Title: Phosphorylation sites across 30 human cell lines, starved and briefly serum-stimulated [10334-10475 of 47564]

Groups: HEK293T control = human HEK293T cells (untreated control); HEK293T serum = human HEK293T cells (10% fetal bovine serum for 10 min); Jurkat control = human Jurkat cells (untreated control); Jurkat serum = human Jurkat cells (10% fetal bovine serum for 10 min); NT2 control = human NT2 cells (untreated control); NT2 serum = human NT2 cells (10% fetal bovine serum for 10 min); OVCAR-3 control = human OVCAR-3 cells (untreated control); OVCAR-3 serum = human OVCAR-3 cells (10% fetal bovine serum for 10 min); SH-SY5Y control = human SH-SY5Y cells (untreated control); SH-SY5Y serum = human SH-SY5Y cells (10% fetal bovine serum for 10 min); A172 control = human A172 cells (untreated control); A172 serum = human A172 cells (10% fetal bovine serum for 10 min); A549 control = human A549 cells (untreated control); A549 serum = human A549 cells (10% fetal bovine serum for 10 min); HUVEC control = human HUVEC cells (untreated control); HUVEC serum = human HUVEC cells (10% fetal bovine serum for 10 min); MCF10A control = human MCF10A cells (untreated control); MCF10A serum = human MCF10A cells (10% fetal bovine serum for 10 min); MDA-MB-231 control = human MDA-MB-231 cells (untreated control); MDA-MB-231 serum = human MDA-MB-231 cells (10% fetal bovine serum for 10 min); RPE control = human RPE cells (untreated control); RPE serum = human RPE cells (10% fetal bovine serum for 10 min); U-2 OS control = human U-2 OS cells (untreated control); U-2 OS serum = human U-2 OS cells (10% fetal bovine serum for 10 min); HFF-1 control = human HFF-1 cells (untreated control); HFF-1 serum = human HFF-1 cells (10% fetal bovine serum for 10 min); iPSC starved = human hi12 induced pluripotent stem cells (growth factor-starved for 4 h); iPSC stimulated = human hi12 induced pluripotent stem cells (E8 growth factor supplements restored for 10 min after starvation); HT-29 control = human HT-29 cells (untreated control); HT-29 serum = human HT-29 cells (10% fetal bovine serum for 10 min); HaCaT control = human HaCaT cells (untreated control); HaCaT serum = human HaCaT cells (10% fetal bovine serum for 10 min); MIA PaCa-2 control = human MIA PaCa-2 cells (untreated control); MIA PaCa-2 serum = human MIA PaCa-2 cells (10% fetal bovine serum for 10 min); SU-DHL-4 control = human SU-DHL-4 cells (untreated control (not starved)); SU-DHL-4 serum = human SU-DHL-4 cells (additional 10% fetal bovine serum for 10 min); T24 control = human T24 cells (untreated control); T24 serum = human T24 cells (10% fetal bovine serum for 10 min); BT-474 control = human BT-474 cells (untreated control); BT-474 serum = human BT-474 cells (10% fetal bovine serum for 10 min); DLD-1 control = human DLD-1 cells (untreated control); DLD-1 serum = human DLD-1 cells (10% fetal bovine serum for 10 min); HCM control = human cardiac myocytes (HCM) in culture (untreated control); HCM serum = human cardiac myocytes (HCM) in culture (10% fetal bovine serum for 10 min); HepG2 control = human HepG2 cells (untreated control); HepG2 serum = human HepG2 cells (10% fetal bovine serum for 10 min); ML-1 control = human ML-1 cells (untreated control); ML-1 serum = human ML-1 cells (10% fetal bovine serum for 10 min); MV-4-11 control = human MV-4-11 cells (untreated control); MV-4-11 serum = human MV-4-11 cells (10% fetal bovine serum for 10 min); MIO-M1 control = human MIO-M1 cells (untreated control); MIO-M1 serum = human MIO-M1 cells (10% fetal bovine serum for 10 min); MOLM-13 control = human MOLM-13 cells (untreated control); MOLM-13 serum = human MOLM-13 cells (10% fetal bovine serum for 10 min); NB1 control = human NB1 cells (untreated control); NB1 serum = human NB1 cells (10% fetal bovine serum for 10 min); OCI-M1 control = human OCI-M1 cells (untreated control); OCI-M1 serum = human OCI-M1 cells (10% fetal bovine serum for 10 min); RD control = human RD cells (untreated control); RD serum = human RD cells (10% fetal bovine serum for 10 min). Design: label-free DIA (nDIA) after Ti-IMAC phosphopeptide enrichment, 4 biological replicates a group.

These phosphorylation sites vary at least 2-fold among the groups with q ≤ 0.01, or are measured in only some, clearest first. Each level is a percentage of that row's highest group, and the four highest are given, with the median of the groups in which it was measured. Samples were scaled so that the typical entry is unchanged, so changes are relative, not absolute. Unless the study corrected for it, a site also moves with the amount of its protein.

gene_name,site,accession,protein,levels
TBC1D8,S464,O95759,TBC1 domain family member 8,"MCF10A serum (100), MCF10A control (95), MDA-MB-231 serum (48), A549 serum (42), median of 56 (14)"
PPME1,S25,Q9Y570,Protein phosphatase methylesterase 1,"A172 control (100), HEK293T control (59), A172 serum (53), SH-SY5Y control (33), median of 34 (12)"
TAF15,S289,Q92804,TATA-binding protein-associated factor 2N,"HT-29 serum (100), HT-29 control (86), HepG2 control (66), HCM serum (64), median of 42 (29)"
SSR3,S11,Q9UNL2,Translocon-associated protein subunit gamma,"HepG2 serum (100), HepG2 control (93), MCF10A serum (80), HCM serum (64), median of 60 (22)"
TBC1D8,S445,O95759,TBC1 domain family member 8,"MCF10A serum (100), MCF10A control (79), MDA-MB-231 control (32), MDA-MB-231 serum (31), median of 24 (4)"
ATG2B,S1743,Q96BY7,Autophagy-related protein 2 homolog B,"NB1 serum (100), NB1 control (98), RD control (45), HCM control (43), median of 58 (10)"
TESK2,S369,Q96S53,Dual specificity testis-specific protein kinase 2,"NT2 control (100), NT2 serum (85), HaCaT serum (84), T24 serum (65), median of 52 (23)"
METTL3,S243,Q86U44,N(6)-adenosine-methyltransferase catalytic subunit METTL3,"HepG2 control (100), HepG2 serum (93), SU-DHL-4 control (70), NT2 control (56), median of 60 (9)"
CEP295,S14,Q9C0D2,Centrosomal protein of 295 kDa,"SU-DHL-4 control (100), SU-DHL-4 serum (90), NB1 serum (83), NB1 control (82), median of 44 (13)"
MAPK13,Y182,O15264,Mitogen-activated protein kinase 13,"MCF10A serum (100), MCF10A control (37), HT-29 serum (28), HaCaT serum (21), median of 22 (7)"
DENND2A,S736,Q9ULE3,DENN domain-containing protein 2A,"SU-DHL-4 control (100), SU-DHL-4 serum (86), Jurkat control (60), Jurkat serum (56), median of 28 (13)"
JPH2,T490,Q9BR39,Junctophilin-2,"MIO-M1 control (100), HFF-1 control (78), MIO-M1 serum (67), MCF10A control (37), median of 32 (6)"
JPH2,S486,Q9BR39,Junctophilin-2,"MIO-M1 control (100), HFF-1 control (78), MIO-M1 serum (67), MCF10A control (37), median of 32 (6)"
ENTREP3,S493,P81408,Protein ENTREP3,"NB1 serum (100), NB1 control (95), A172 serum (67), A172 control (61), median of 60 (20)"
PSMD3,S430,O43242,26S proteasome non-ATPase regulatory subunit 3,"BT-474 serum (100), U-2 OS serum (71), BT-474 control (54), U-2 OS control (50), median of 42 (14)"
EPB41L3,T492,Q9Y2J2,Band 4.1-like protein 3,"HUVEC control (100), HUVEC serum (88), U-2 OS control (31), NB1 control (30), median of 26 (14)"
TBC1D10B,S799,Q4KMP7,TBC1 domain family member 10B,"HCM serum (100), HFF-1 control (65), HT-29 serum (64), HCM control (56), median of 52 (9)"
STT3B,S29,Q8TCJ2,Dolichyl-diphosphooligosaccharide--protein glycosyltransferase subunit STT3B,"U-2 OS serum (100), HCM control (95), HCM serum (64), T24 control (48), median of 54 (8)"
ARHGEF28,S624,Q8N1W1,Rho guanine nucleotide exchange factor 28,"HUVEC serum (100), RPE serum (74), A549 serum (67), HFF-1 serum (64), median of 46 (18)"
PPP1R9A,S840,Q9ULJ8,Neurabin-1,"ML-1 serum (100), ML-1 control (89), HepG2 control (86), HepG2 serum (76), median of 38 (16)"
APC,S1774,P25054,Adenomatous polyposis coli protein,"A549 serum (100), A549 control (98), NB1 serum (82), T24 control (76), median of 56 (39)"
GGA3,S425,Q9NZ52,ADP-ribosylation factor-binding protein GGA3,"RPE serum (100), MIA PaCa-2 control (99), MIA PaCa-2 serum (78), HUVEC serum (57), median of 58 (13)"
MDC1,T1800,Q14676,Mediator of DNA damage checkpoint protein 1,"OCI-M1 serum (100), OCI-M1 control (99), BT-474 serum (55), MOLM-13 control (53), median of 40 (20)"
ATF4,S69,P18848,Cyclic AMP-dependent transcription factor ATF-4,"U-2 OS serum (100), HEK293T serum (99), DLD-1 serum (94), HEK293T control (78), median of 32 (20)"
VPS13C,S3641,Q709C8,Intermembrane lipid transfer protein VPS13C,"SU-DHL-4 control (100), SU-DHL-4 serum (94), HT-29 serum (79), HT-29 control (78), median of 50 (6)"
CSPP1,S901,Q1MSJ5,Centrosome and spindle pole-associated protein 1,"MOLM-13 serum (100), MOLM-13 control (89), MIO-M1 serum (86), OCI-M1 serum (84), median of 60 (21)"
PUF60,S206,Q9UHX1,Poly(U)-binding-splicing factor PUF60,"HEK293T serum (100), HEK293T control (91), DLD-1 control (63), OCI-M1 control (56), median of 60 (27)"
LAMTOR1,S141,Q6IAA8,Ragulator complex protein LAMTOR1,"A172 serum (100), A172 control (68), HFF-1 serum (42), MIO-M1 control (40), median of 42 (13)"
E2F1,S375,Q01094,Transcription factor E2F1,"SU-DHL-4 serum (100), MDA-MB-231 serum (97), MDA-MB-231 control (78), NB1 control (74), median of 50 (19)"
TOP2B,S1454,Q02880,DNA topoisomerase 2-beta,"SH-SY5Y serum (100), SU-DHL-4 serum (95), SH-SY5Y control (93), BT-474 control (92), median of 52 (21)"
ZNF318,S1037,Q5VUA4,Zinc finger protein 318,"SU-DHL-4 control (100), SU-DHL-4 serum (94), SH-SY5Y control (32), HEK293T control (32), median of 60 (7)"
PPIG,S173,Q13427,Peptidyl-prolyl cis-trans isomerase G,"HepG2 serum (100), HepG2 control (86), DLD-1 control (24), HT-29 serum (20), median of 22 (10)"
HNRNPUL2,T165,Q1KMD3,Heterogeneous nuclear ribonucleoprotein U-like protein 2,"SU-DHL-4 serum (100), SU-DHL-4 control (87), HaCaT control (78), HaCaT serum (71), median of 20 (14)"
MAP9,S625,Q49MG5,Microtubule-associated protein 9,"ML-1 serum (100), RPE serum (96), MCF10A control (66), MCF10A serum (60), median of 36 (8)"
CLSPN,S954,Q9HAW4,Claspin,"SH-SY5Y serum (100), U-2 OS control (73), NT2 serum (61), HEK293T serum (59), median of 46 (13)"
PCLAF,S72,Q15004,PCNA-associated factor,"MOLM-13 control (100), OCI-M1 control (98), OCI-M1 serum (92), MOLM-13 serum (90), median of 48 (15)"
ULK1,S881,O75385,Serine/threonine-protein kinase ULK1,"RPE control (100), A549 control (81), HFF-1 control (78), A172 control (72), median of 44 (13)"
STX18,S34,Q9P2W9,Syntaxin-18,"Jurkat control (100), MCF10A control (84), HT-29 control (78), BT-474 serum (69), median of 42 (20)"
WEE1,T190,P30291,Wee1-like protein kinase,"NT2 control (100), NT2 serum (80), iPSC starved (68), BT-474 control (64), median of 54 (14)"
PTPDC1,S394,A2A3K4,Protein tyrosine phosphatase domain-containing protein 1,"MDA-MB-231 control (100), NB1 control (74), NB1 serum (67), MDA-MB-231 serum (63), median of 48 (10)"
EIF2B5,S610,Q13144,Translation initiation factor eIF2B subunit epsilon,"HUVEC serum (100), HUVEC control (91), MIA PaCa-2 control (60), MIA PaCa-2 serum (57), median of 60 (13)"
IVL,S16,P07476,Involucrin,"HaCaT control (100), HaCaT serum (94), MCF10A control (25), MCF10A serum (18), median of 8 (<1)"
RSL1D1,T465,O76021,Ribosomal L1 domain-containing protein 1,"OCI-M1 serum (100), OCI-M1 control (94), HEK293T control (57), T24 control (52), median of 50 (26)"
ZC3HC1,S407,Q86WB0,Zinc finger C3HC-type protein 1,"MIA PaCa-2 serum (100), T24 serum (83), SU-DHL-4 serum (57), HT-29 serum (53), median of 58 (3)"
PKN3,S445,Q6P5Z2,Serine/threonine-protein kinase N3,"HUVEC serum (100), NT2 serum (82), A172 serum (73), HUVEC control (72), median of 54 (17)"
EDC4,S565,Q6P2E9,Enhancer of mRNA-decapping protein 4,"Jurkat serum (100), Jurkat control (97), OCI-M1 control (79), iPSC stimulated (79), median of 60 (42)"
CHIC1,S77,Q5VXU3,Cysteine-rich hydrophobic domain-containing protein 1,"HCM control (100), HFF-1 control (94), HCM serum (74), HFF-1 serum (58), median of 36 (16)"
RBM28,S713,Q9NW13,RNA-binding protein 28,"MIA PaCa-2 control (100), MIA PaCa-2 serum (98), MCF10A control (61), MCF10A serum (60), median of 28 (21)"
CBR3,S30,O75828,Carbonyl reductase [NADPH] 3,"MIO-M1 control (100), MIO-M1 serum (86), HFF-1 control (70), HFF-1 serum (49), median of 26 (7)"
SLCO4A1,T27,Q96BD0,Solute carrier organic anion transporter family member 4A1,"T24 control (100), T24 serum (55), MIA PaCa-2 control (55), HepG2 serum (31), median of 50 (5)"
MAT2B,S282,Q9NZL9,Methionine adenosyltransferase 2 subunit beta,"HepG2 serum (100), OCI-M1 control (72), OCI-M1 serum (66), MOLM-13 control (62), median of 60 (17)"
PLCL2,T121,Q9UPR0,Inactive phospholipase C-like protein 2,"MIO-M1 serum (100), T24 serum (64), MOLM-13 control (44), HFF-1 serum (39), median of 30 (6)"
PIEZO1,S1621,Q92508,Piezo-type mechanosensitive ion channel component 1,"MIA PaCa-2 control (100), MIA PaCa-2 serum (93), HaCaT control (91), T24 serum (74), median of 16 (19)"
LMNB1,T20,P20700,Lamin-B1,"OVCAR-3 control (100), T24 serum (96), OVCAR-3 serum (87), Jurkat control (83), median of 58 (22)"
HMGB2,S35,P26583,High mobility group protein B2,"SU-DHL-4 serum (100), SU-DHL-4 control (99), MV-4-11 control (93), SH-SY5Y control (78), median of 60 (17)"
FRMD5,S351,Q7Z6J6,FERM domain-containing protein 5,"MIO-M1 control (100), MIO-M1 serum (95), HUVEC control (44), OVCAR-3 control (40), median of 30 (6)"
RPS6KA3,S392,P51812,Ribosomal protein S6 kinase alpha-3,"HepG2 serum (100), HepG2 control (73), MV-4-11 serum (21), OCI-M1 serum (17), median of 26 (6)"
PDLIM1,T316,O00151,PDZ and LIM domain protein 1,"HaCaT serum (100), HaCaT control (96), HepG2 serum (75), HFF-1 serum (64), median of 38 (6)"
CASP6,S79,P55212,Caspase-6,"MCF10A control (100), MCF10A serum (78), ML-1 serum (40), ML-1 control (37), median of 46 (5)"
SIPA1L3,S1233,O60292,Signal-induced proliferation-associated 1-like protein 3,"OVCAR-3 control (100), RPE serum (72), OVCAR-3 serum (57), A549 serum (47), median of 30 (5)"
TNIK,S707,Q9UKE5,TRAF2 and NCK-interacting protein kinase,"iPSC starved (100), iPSC stimulated (92), HT-29 control (91), HCM control (88), median of 50 (36)"
FAM171A2,S669,A8MVW0,Protein FAM171A2,"OVCAR-3 control (100), HUVEC control (90), HUVEC serum (85), RPE control (83), median of 42 (27)"
MAP3K1,S923,Q13233,Mitogen-activated protein kinase kinase kinase 1,"NB1 control (100), SH-SY5Y control (88), HaCaT control (82), SU-DHL-4 serum (79), median of 60 (17)"
NCOR2,S67,Q9Y618,Nuclear receptor corepressor 2,"ML-1 serum (100), MIO-M1 serum (96), MCF10A serum (96), BT-474 serum (79), median of 60 (11)"
RBM26,S92,Q5T8P6,RNA-binding protein 26,"T24 serum (100), U-2 OS serum (83), RPE serum (69), HCM serum (45), median of 40 (6)"
KNL1,S578,Q8NG31,Outer kinetochore KNL1 complex subunit KNL1,"MIO-M1 serum (100), U-2 OS serum (78), DLD-1 serum (60), OVCAR-3 serum (52), median of 30 (8)"
POLA1,T174,P09884,DNA polymerase alpha catalytic subunit,"U-2 OS serum (100), iPSC stimulated (71), HaCaT serum (48), U-2 OS control (46), median of 48 (12)"
TBX2,S653 and/or S657,Q13207,T-box transcription factor TBX2,"SH-SY5Y control (100), SH-SY5Y serum (87), HCM control (55), NB1 control (42), median of 34 (5)"
DENND1A,S523,Q8TEH3,DENN domain-containing protein 1A,"HFF-1 control (100), HepG2 control (67), A549 control (59), BT-474 control (56), median of 60 (15)"
RBM15B,S504,Q8NDT2,Putative RNA-binding protein 15B,"MV-4-11 serum (100), MV-4-11 control (83), iPSC stimulated (68), DLD-1 serum (59), median of 44 (24)"
SEC22B,S177,O75396,Vesicle-trafficking protein SEC22b,"Jurkat control (100), HCM control (88), HCM serum (86), NB1 control (82), median of 56 (12)"
MAP7D1,T47,Q3KQU3,MAP7 domain-containing protein 1,"HUVEC control (100), HUVEC serum (91), MCF10A control (78), MCF10A serum (62), median of 60 (12)"
DCBLD2,Y715,Q96PD2,"Discoidin, CUB and LCCL domain-containing protein 2","A172 control (100), A172 serum (72), RPE control (64), HCM control (62), median of 40 (10)"
UNC45A,T8,Q9H3U1,Protein unc-45 homolog A,"HEK293T control (100), HEK293T serum (66), HaCaT control (56), OVCAR-3 control (49), median of 60 (13)"
PPIP5K2,S894,O43314,Inositol hexakisphosphate and diphosphoinositol-pentakisphosphate kinase 2,"SU-DHL-4 control (100), OCI-M1 control (98), OCI-M1 serum (83), SU-DHL-4 serum (48), median of 16 (4)"
STAMBPL1,S242,Q96FJ0,AMSH-like protease,"MDA-MB-231 control (100), MDA-MB-231 serum (84), A172 control (65), HFF-1 control (64), median of 60 (17)"
ITPRID2,S767,P28290,Protein ITPRID2,"RD control (100), HT-29 serum (83), DLD-1 control (82), ML-1 control (76), median of 46 (14)"
NHSL2,S195,Q5HYW2,NHS-like protein 2,"HCM serum (100), HCM control (62), ML-1 serum (38), ML-1 control (24), median of 20 (4)"
PKN1,S533,Q16512,Serine/threonine-protein kinase N1,"OCI-M1 control (100), OCI-M1 serum (98), Jurkat control (65), Jurkat serum (65), median of 46 (11)"
C1orf216,S76,Q8TAB5,UPF0500 protein C1orf216,"NB1 control (100), NB1 serum (96), MIO-M1 control (14), A172 control (13), median of 24 (4)"
BLTP1,S1361,Q2LD37,Bridge-like lipid transfer protein family member 1,"ML-1 serum (100), DLD-1 serum (87), ML-1 control (77), DLD-1 control (53), median of 48 (10)"
TIAM1,S231,Q13009,Rho guanine nucleotide exchange factor TIAM1,"NB1 serum (100), NB1 control (94), MDA-MB-231 serum (78), MDA-MB-231 control (76), median of 48 (25)"
NSMCE3,S57,Q96MG7,Non-structural maintenance of chromosomes element 3 homolog,"SU-DHL-4 serum (100), SU-DHL-4 control (96), SH-SY5Y control (32), NT2 control (32), median of 34 (10)"
ARAP1,S1419,Q96P48,"Arf-GAP with Rho-GAP domain, ANK repeat and PH domain-containing protein 1","HepG2 serum (100), MDA-MB-231 serum (91), HaCaT serum (82), MCF10A serum (72), median of 44 (23)"
BLVRA,S237,P53004,Biliverdin reductase A,"MCF10A control (100), HUVEC control (87), A172 control (87), A172 serum (81), median of 56 (34)"
MLLT6,S423,P55198,Protein AF-17,"BT-474 control (100), BT-474 serum (97), HT-29 control (87), HT-29 serum (75), median of 40 (12)"
AHCTF1,S1232,Q8WYP5,Protein ELYS,"MCF10A serum (100), BT-474 serum (83), HCM serum (82), DLD-1 serum (79), median of 60 (31)"
GEMIN5,S757,Q8TEQ6,Gem-associated protein 5,"HEK293T serum (100), MIA PaCa-2 control (98), HEK293T control (94), HaCaT serum (91), median of 60 (34)"
COBLL1,S1070,Q53SF7,Cordon-bleu protein-like 1,"MCF10A serum (100), HaCaT serum (46), HFF-1 serum (36), MCF10A control (36), median of 42 (6)"
ITPRID2,S352,P28290,Protein ITPRID2,"HUVEC serum (100), RPE serum (90), HUVEC control (73), HCM serum (69), median of 50 (7)"
PRKDC,S511,P78527,DNA-dependent protein kinase catalytic subunit,"SU-DHL-4 control (100), SU-DHL-4 serum (86), MIA PaCa-2 control (25), MIA PaCa-2 serum (24), median of 24 (4)"
WDR62,S1093,O43379,WD repeat-containing protein 62,"MDA-MB-231 serum (100), MDA-MB-231 control (73), MIA PaCa-2 control (36), iPSC starved (36), median of 30 (13)"
DMAP1,S418,Q9NPF5,DNA methyltransferase 1-associated protein 1,"A549 control (100), A549 serum (90), HaCaT serum (88), HT-29 serum (85), median of 48 (57)"
FOXK2,S373,Q01167,Forkhead box protein K2,"NT2 control (100), Jurkat serum (81), HepG2 serum (77), Jurkat control (76), median of 60 (19)"
ANKIB1,S891,Q9P2G1,Ankyrin repeat and IBR domain-containing protein 1,"A172 serum (100), HFF-1 serum (98), RPE serum (81), MIA PaCa-2 serum (69), median of 40 (15)"
LEMD3,T883,Q9Y2U8,Inner nuclear membrane protein Man1,"T24 control (100), DLD-1 control (55), DLD-1 serum (54), OVCAR-3 control (48), median of 54 (10)"
WIPF1,S203,O43516,WAS/WASL-interacting protein family member 1,"HUVEC serum (100), HUVEC control (96), MOLM-13 serum (57), OCI-M1 serum (56), median of 40 (14)"
EXPH5,S1733,Q8NEV8,Exophilin-5,"HaCaT control (100), OVCAR-3 control (96), HT-29 control (91), HT-29 serum (82), median of 16 (65)"
AHNAK,S3305,Q09666,Neuroblast differentiation-associated protein AHNAK,"HFF-1 serum (100), HCM control (71), HFF-1 control (66), HCM serum (46), median of 18 (6)"
TENM3,S215,Q9P273,Teneurin-3,"A172 control (100), A172 serum (77), U-2 OS control (48), RPE control (44), median of 32 (13)"
SALL2,S144,Q9Y467,Sal-like protein 2,"iPSC stimulated (100), iPSC starved (97), HUVEC control (2), MIA PaCa-2 serum (1), median of 12 (<1)"
TXLNG,S97,Q9NUQ3,Gamma-taxilin,"NT2 control (100), NT2 serum (97), iPSC stimulated (67), OVCAR-3 control (57), median of 60 (34)"
PALB2,S376,Q86YC2,Partner and localizer of BRCA2,"NT2 serum (100), NT2 control (76), SH-SY5Y serum (52), SH-SY5Y control (43), median of 40 (4)"
RAB10,T174,P61026,Ras-related protein Rab-10,"A549 control (100), A549 serum (91), DLD-1 control (72), BT-474 control (59), median of 58 (21)"
AUP1,T367,Q9Y679,Lipid droplet-regulating VLDL assembly factor AUP1,"ML-1 serum (100), NB1 serum (94), HCM serum (91), MDA-MB-231 serum (78), median of 56 (21)"
PPP1CA,Y306,P62136,Serine/threonine-protein phosphatase PP1-alpha catalytic subunit,"HUVEC control (100), HUVEC serum (71), A549 control (65), HT-29 control (54), median of 36 (13)"
CFAP36,S201,Q96G28,Cilia- and flagella-associated protein 36,"A172 serum (100), Jurkat serum (97), RD serum (69), Jurkat control (67), median of 54 (16)"
MIDEAS,S700,Q6PJG2,Mitotic deacetylase-associated SANT domain protein,"MV-4-11 control (100), MV-4-11 serum (89), BT-474 serum (55), OVCAR-3 serum (39), median of 56 (8)"
STRN,S227,O43815,Striatin,"A549 control (100), RPE control (85), A549 serum (85), A172 serum (74), median of 50 (29)"
PARG,S448,Q86W56,Poly(ADP-ribose) glycohydrolase,"Jurkat control (100), HEK293T control (97), HaCaT control (87), SH-SY5Y control (77), median of 54 (33)"
KAT6B,S1581,Q8WYB5,Histone acetyltransferase KAT6B,"SU-DHL-4 serum (100), OVCAR-3 serum (99), SU-DHL-4 control (95), OVCAR-3 control (94), median of 56 (36)"
HSP90B1,T246,P14625,Endoplasmin,"HCM control (100), HCM serum (95), HepG2 control (59), HepG2 serum (49), median of 22 (16)"
TEX2,S751,Q8IWB9,Testis-expressed protein 2,"OCI-M1 serum (100), OCI-M1 control (87), MCF10A control (58), A172 control (58), median of 52 (13)"
RGS12,S16,O14924,Regulator of G-protein signaling 12,"SH-SY5Y control (100), NB1 control (97), BT-474 control (88), NB1 serum (68), median of 38 (13)"
ZNF385A,S162,Q96PM9,Zinc finger protein 385A,"U-2 OS serum (100), Jurkat control (85), HEK293T serum (77), MCF10A control (72), median of 34 (26)"
BRD9,S566,Q9H8M2,Bromodomain-containing protein 9,"SH-SY5Y control (100), Jurkat serum (93), SH-SY5Y serum (72), HEK293T control (65), median of 56 (9)"
ARID2,Y1299,Q68CP9,AT-rich interactive domain-containing protein 2,"MV-4-11 control (100), U-2 OS serum (86), HepG2 serum (62), SU-DHL-4 serum (57), median of 56 (10)"
RPS25,S93,P62851,Small ribosomal subunit protein eS25,"MOLM-13 control (100), MOLM-13 serum (93), HT-29 serum (68), Jurkat control (54), median of 42 (17)"
CD74,S25,P04233,HLA class II histocompatibility antigen gamma chain,"SU-DHL-4 serum (100), SU-DHL-4 control (90), OCI-M1 serum (31), OCI-M1 control (25), median of 16 (5)"
AFF3,S878,P51826,AF4/FMR2 family member 3,"MOLM-13 serum (100), MOLM-13 control (100), MV-4-11 control (62), MV-4-11 serum (59), median of 24 (7)"
TSC22D3,S122,Q99576,TSC22 domain family protein 3,"MIO-M1 serum (100), HaCaT control (91), RD control (89), ML-1 control (87), median of 58 (17)"
MYCBP2,S2920,O75592,E3 ubiquitin-protein ligase MYCBP2,"SU-DHL-4 control (100), SU-DHL-4 serum (86), MV-4-11 serum (70), MCF10A control (68), median of 60 (20)"
SBDS,S2,Q9Y3A5,Ribosome maturation protein SBDS,"HFF-1 control (100), HCM control (69), ML-1 control (54), HFF-1 serum (52), median of 32 (13)"
PABIR2,S141,Q7Z309,PABIR family member 2,"T24 serum (100), HEK293T control (96), SH-SY5Y control (91), OVCAR-3 control (87), median of 56 (18)"
DNLZ,S171,Q5SXM8,DNL-type zinc finger protein,"Jurkat serum (100), OCI-M1 control (94), OCI-M1 serum (83), iPSC stimulated (79), median of 52 (16)"
PTPN13,S897,Q12923,Tyrosine-protein phosphatase non-receptor type 13,"HFF-1 serum (100), HaCaT serum (81), ML-1 serum (81), HFF-1 control (80), median of 42 (13)"
MAP1S,S321,Q66K74,Microtubule-associated protein 1S,"MIA PaCa-2 serum (100), SU-DHL-4 serum (95), SU-DHL-4 control (91), MIA PaCa-2 control (90), median of 60 (6)"
LIFR,S1044,P42702,Leukemia inhibitory factor receptor,"HCM serum (100), HCM control (60), NB1 serum (47), HepG2 serum (32), median of 34 (6)"
MDC1,T1384,Q14676,Mediator of DNA damage checkpoint protein 1,"OCI-M1 control (100), HEK293T serum (95), OCI-M1 serum (94), HEK293T control (91), median of 58 (21)"
SCYL3,S707,Q8IZE3,Protein-associating with the carboxyl-terminal domain of ezrin,"BT-474 control (100), BT-474 serum (92), NB1 control (63), NT2 control (49), median of 60 (11)"
APLP2,T736,Q06481,Amyloid beta precursor like protein 2,"OCI-M1 serum (100), HUVEC serum (96), OCI-M1 control (84), MDA-MB-231 serum (49), median of 30 (11)"
NAV2,S1280,Q8IVL1,Neuron navigator 2,"RD serum (100), RD control (99), NT2 control (67), NT2 serum (67), median of 36 (29)"
PANK4,S404,Q9NVE7,4'-phosphopantetheine phosphatase,"HUVEC serum (100), HUVEC control (92), MIA PaCa-2 serum (81), DLD-1 serum (79), median of 54 (26)"
HSPA4L,S384,O95757,Heat shock 70 kDa protein 4L,"MOLM-13 control (100), SU-DHL-4 control (84), MV-4-11 serum (78), MOLM-13 serum (74), median of 54 (11)"
ADAT3,S18,Q96EY9,Probable inactive tRNA-specific adenosine deaminase-like protein 3,"HEK293T serum (100), RD serum (74), RD control (72), SH-SY5Y serum (51), median of 56 (16)"
ARHGEF5,S445,Q12774,Rho guanine nucleotide exchange factor 5,"MCF10A serum (100), MCF10A control (83), DLD-1 serum (75), HT-29 control (63), median of 24 (21)"
RASEF,S377,Q8IZ41,Ras and EF-hand domain-containing protein,"OVCAR-3 control (100), BT-474 control (93), A549 control (93), HT-29 control (84), median of 32 (5)"
TJAP1,T422,Q5JTD0,Tight junction-associated protein 1,"HFF-1 serum (100), HCM serum (80), NB1 serum (72), NB1 control (69), median of 60 (22)"
DHX9,S321,Q08211,ATP-dependent RNA helicase A,"MIO-M1 serum (100), RD control (84), U-2 OS control (82), NT2 control (81), median of 60 (25)"
PTPN14,S809,Q15678,Tyrosine-protein phosphatase non-receptor type 14,"MCF10A control (100), A172 serum (92), A172 control (82), MCF10A serum (72), median of 50 (15)"
NHSL1,S568,Q5SYE7,NHS-like protein 1,"HepG2 serum (100), HepG2 control (79), HUVEC control (63), MCF10A control (59), median of 38 (13)"
POLR1F,S304,Q3B726,DNA-directed RNA polymerase I subunit RPA43,"NT2 serum (100), MOLM-13 control (79), MOLM-13 serum (67), U-2 OS serum (63), median of 60 (34)"